== Proteome of small extracellular vesicles from foetal bovine serum under three heat-inactivation and EV-depletion protocols ==

Foetal bovine serum is a common supplement in cell culture. It is usually heat-inactivated to destroy complement, and it is often ultracentrifuged to remove the serum's own extracellular vesicles before it is used in EV studies. Small EVs were pelleted by ultracentrifugation from serum that was not heat-inactivated, heat-inactivated before EV depletion, or heat-inactivated after EV depletion. The samples were then compared by isobaric-tag proteomics, which shows how the order of the two steps changes what co-isolates with the vesicles.

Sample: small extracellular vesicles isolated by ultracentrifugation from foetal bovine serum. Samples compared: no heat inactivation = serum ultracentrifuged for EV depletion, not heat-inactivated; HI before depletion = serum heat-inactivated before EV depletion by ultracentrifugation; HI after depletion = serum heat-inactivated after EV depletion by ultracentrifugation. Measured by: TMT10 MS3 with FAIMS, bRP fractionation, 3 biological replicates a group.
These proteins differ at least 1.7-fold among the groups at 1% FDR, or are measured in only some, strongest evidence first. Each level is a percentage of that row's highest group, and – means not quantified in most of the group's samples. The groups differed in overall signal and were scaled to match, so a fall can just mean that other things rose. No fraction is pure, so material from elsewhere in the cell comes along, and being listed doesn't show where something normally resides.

Glycylpeptide N-tetradecanoyltransferase 1 (NMT1)	no heat inactivation = 15, HI before depletion = 38, HI after depletion = 100
Clathrin heavy chain 1 (CLTC)	no heat inactivation = 40, HI before depletion = 14, HI after depletion = 100
Fatty acid synthase (FASN)	no heat inactivation = 86, HI before depletion = 15, HI after depletion = 100
Beta-1,4-glucuronyltransferase 1 (B4GAT1)	no heat inactivation = 15, HI before depletion = 43, HI after depletion = 100
Asparagine synthetase [glutamine-hydrolyzing] (ASNS)	no heat inactivation = 28, HI before depletion = 15, HI after depletion = 100
Aldo-keto reductase family 1 member B1 (AKR1B1)	no heat inactivation = 16, HI before depletion = 33, HI after depletion = 100
Ubiquitin-like modifier-activating enzyme 1 (UBA1)	no heat inactivation = 17, HI before depletion = 17, HI after depletion = 100
Leucine zipper transcription factor-like protein 1 (LZTFL1)	no heat inactivation = 17, HI before depletion = 81, HI after depletion = 100
Myosin light polypeptide 6 (MYL6)	no heat inactivation = 100, HI before depletion = 18, HI after depletion = 19
Glutamine synthetase (GLUL)	no heat inactivation = 100, HI before depletion = 92, HI after depletion = 17
Glutathione S-transferase P (GSTP1)	no heat inactivation = 18, HI before depletion = 36, HI after depletion = 100
Cytoplasmic aconitate hydratase (ACO1)	no heat inactivation = 23, HI before depletion = 18, HI after depletion = 100
Carboxypeptidase N catalytic chain (CPN1)	no heat inactivation = 19, HI before depletion = 21, HI after depletion = 100
Xaa-Pro aminopeptidase 1 (XPNPEP1)	no heat inactivation = 19, HI before depletion = 22, HI after depletion = 100
Beta-enolase (ENO3)	no heat inactivation = 22, HI before depletion = 41, HI after depletion = 100
Phosphoglycerate kinase 1 (PGK1)	no heat inactivation = 22, HI before depletion = 42, HI after depletion = 100
Protein disulfide-isomerase A3 (PDIA3)	no heat inactivation = 23, HI before depletion = 42, HI after depletion = 100
Glutathione S-transferase A2 (GSTA2)	no heat inactivation = 22, HI before depletion = 47, HI after depletion = 100
Dermatopontin (DPT)	no heat inactivation = 100, HI before depletion = 69, HI after depletion = 23
Flavin reductase (NADPH) (BLVRB)	no heat inactivation = 23, HI before depletion = 36, HI after depletion = 100
Dihydrofolate reductase (DHFR)	no heat inactivation = 23, HI before depletion = 36, HI after depletion = 100
Glutathione S-transferase Mu 1 (GSTM1)	no heat inactivation = 23, HI before depletion = 41, HI after depletion = 100
Dihydrodiol dehydrogenase 3 (P52898)	no heat inactivation = 24, HI before depletion = 32, HI after depletion = 100
Histone H2A type 2-C (H2AC20)	no heat inactivation = 100, HI before depletion = 36, HI after depletion = 25
Cellular retinoic acid-binding protein 2 (CRABP2)	no heat inactivation = 25, HI before depletion = 65, HI after depletion = 100
Xylosyltransferase 2 (XYLT2)	no heat inactivation = 25, HI before depletion = 34, HI after depletion = 100
Prolyl 4-hydroxylase subunit alpha-1 (P4HA1)	no heat inactivation = 25, HI before depletion = 31, HI after depletion = 100
Sulfotransferase 1B1 (SULT1B1)	no heat inactivation = 26, HI before depletion = 36, HI after depletion = 100
Calreticulin (CALR)	no heat inactivation = 26, HI before depletion = 45, HI after depletion = 100
Cyclin-dependent kinase 2 (CDK2)	no heat inactivation = 32, HI before depletion = 29, HI after depletion = 100
Sorting nexin-1 (SNX1)	no heat inactivation = 30, HI before depletion = 40, HI after depletion = 100
Cellular retinoic acid-binding protein 1 (CRABP1)	no heat inactivation = 29, HI before depletion = 49, HI after depletion = 100
Rab GDP dissociation inhibitor beta (GDI2)	no heat inactivation = 30, HI before depletion = 47, HI after depletion = 100
Lactotransferrin (LTF)	no heat inactivation = 100, HI before depletion = 79, HI after depletion = 30
von Willebrand factor (VWF)	no heat inactivation = 100, HI before depletion = 90, HI after depletion = 31
Coronin-1A (CORO1A)	no heat inactivation = 35, HI before depletion = 31, HI after depletion = 100
Amine oxidase [copper-containing] 3 (AOC3)	no heat inactivation = 100, HI before depletion = 79, HI after depletion = 31
Heme-binding protein 1 (HEBP1)	no heat inactivation = 31, HI before depletion = 72, HI after depletion = 100
Alpha-enolase (ENO1)	no heat inactivation = 31, HI before depletion = 43, HI after depletion = 100
Histidine--tRNA ligase, cytoplasmic (HARS1)	no heat inactivation = 31, HI before depletion = 54, HI after depletion = 100
Transforming growth factor-beta-induced protein ig-h3 (TGFBI)	no heat inactivation = 100, HI before depletion = 78, HI after depletion = 32
Fermitin family homolog 3 (FERMT3)	no heat inactivation = 33, HI before depletion = 39, HI after depletion = 100
Adenylyl cyclase-associated protein 1 (CAP1)	no heat inactivation = 33, HI before depletion = 47, HI after depletion = 100
Follistatin-related protein 1 (FSTL1)	no heat inactivation = 100, HI before depletion = 76, HI after depletion = 34
Signal transducer and activator of transcription 5A (STAT5A)	no heat inactivation = 34, HI before depletion = 35, HI after depletion = 100
Staphylococcal nuclease domain-containing protein 1 (SND1)	no heat inactivation = 35, HI before depletion = 38, HI after depletion = 100
Cytosolic non-specific dipeptidase (CNDP2)	no heat inactivation = 34, HI before depletion = 36, HI after depletion = 100
Pentraxin-related protein PTX3 (PTX3)	no heat inactivation = 98, HI before depletion = 100, HI after depletion = 36
Glutathione peroxidase 3 (GPX3)	no heat inactivation = 36, HI before depletion = 40, HI after depletion = 100
Complement factor H (CFH)	no heat inactivation = 100, HI before depletion = 79, HI after depletion = 37
Serine hydroxymethyltransferase, cytosolic (SHMT1)	no heat inactivation = 44, HI before depletion = 36, HI after depletion = 100
Glutamine--tRNA ligase (QARS1)	no heat inactivation = 45, HI before depletion = 38, HI after depletion = 100
Peroxiredoxin-2 (PRDX2)	no heat inactivation = 100, HI before depletion = 89, HI after depletion = 37

Many intracellular enzymes peak in vesicles from serum heat-inactivated after depletion. These include glycolytic enzymes (PGK1, ENO3), glutathione S-transferases (GSTP1, GSTA2, GSTM1), ER chaperones (CALR, PDIA3) and fatty acid synthase. A smaller set peaks without heat inactivation, including dermatopontin, AOC3, glutamine synthetase and MYL6. Small-EV pellets from serum also carry non-vesicular material such as protein aggregates and lipoproteins, so not every protein listed is vesicle cargo.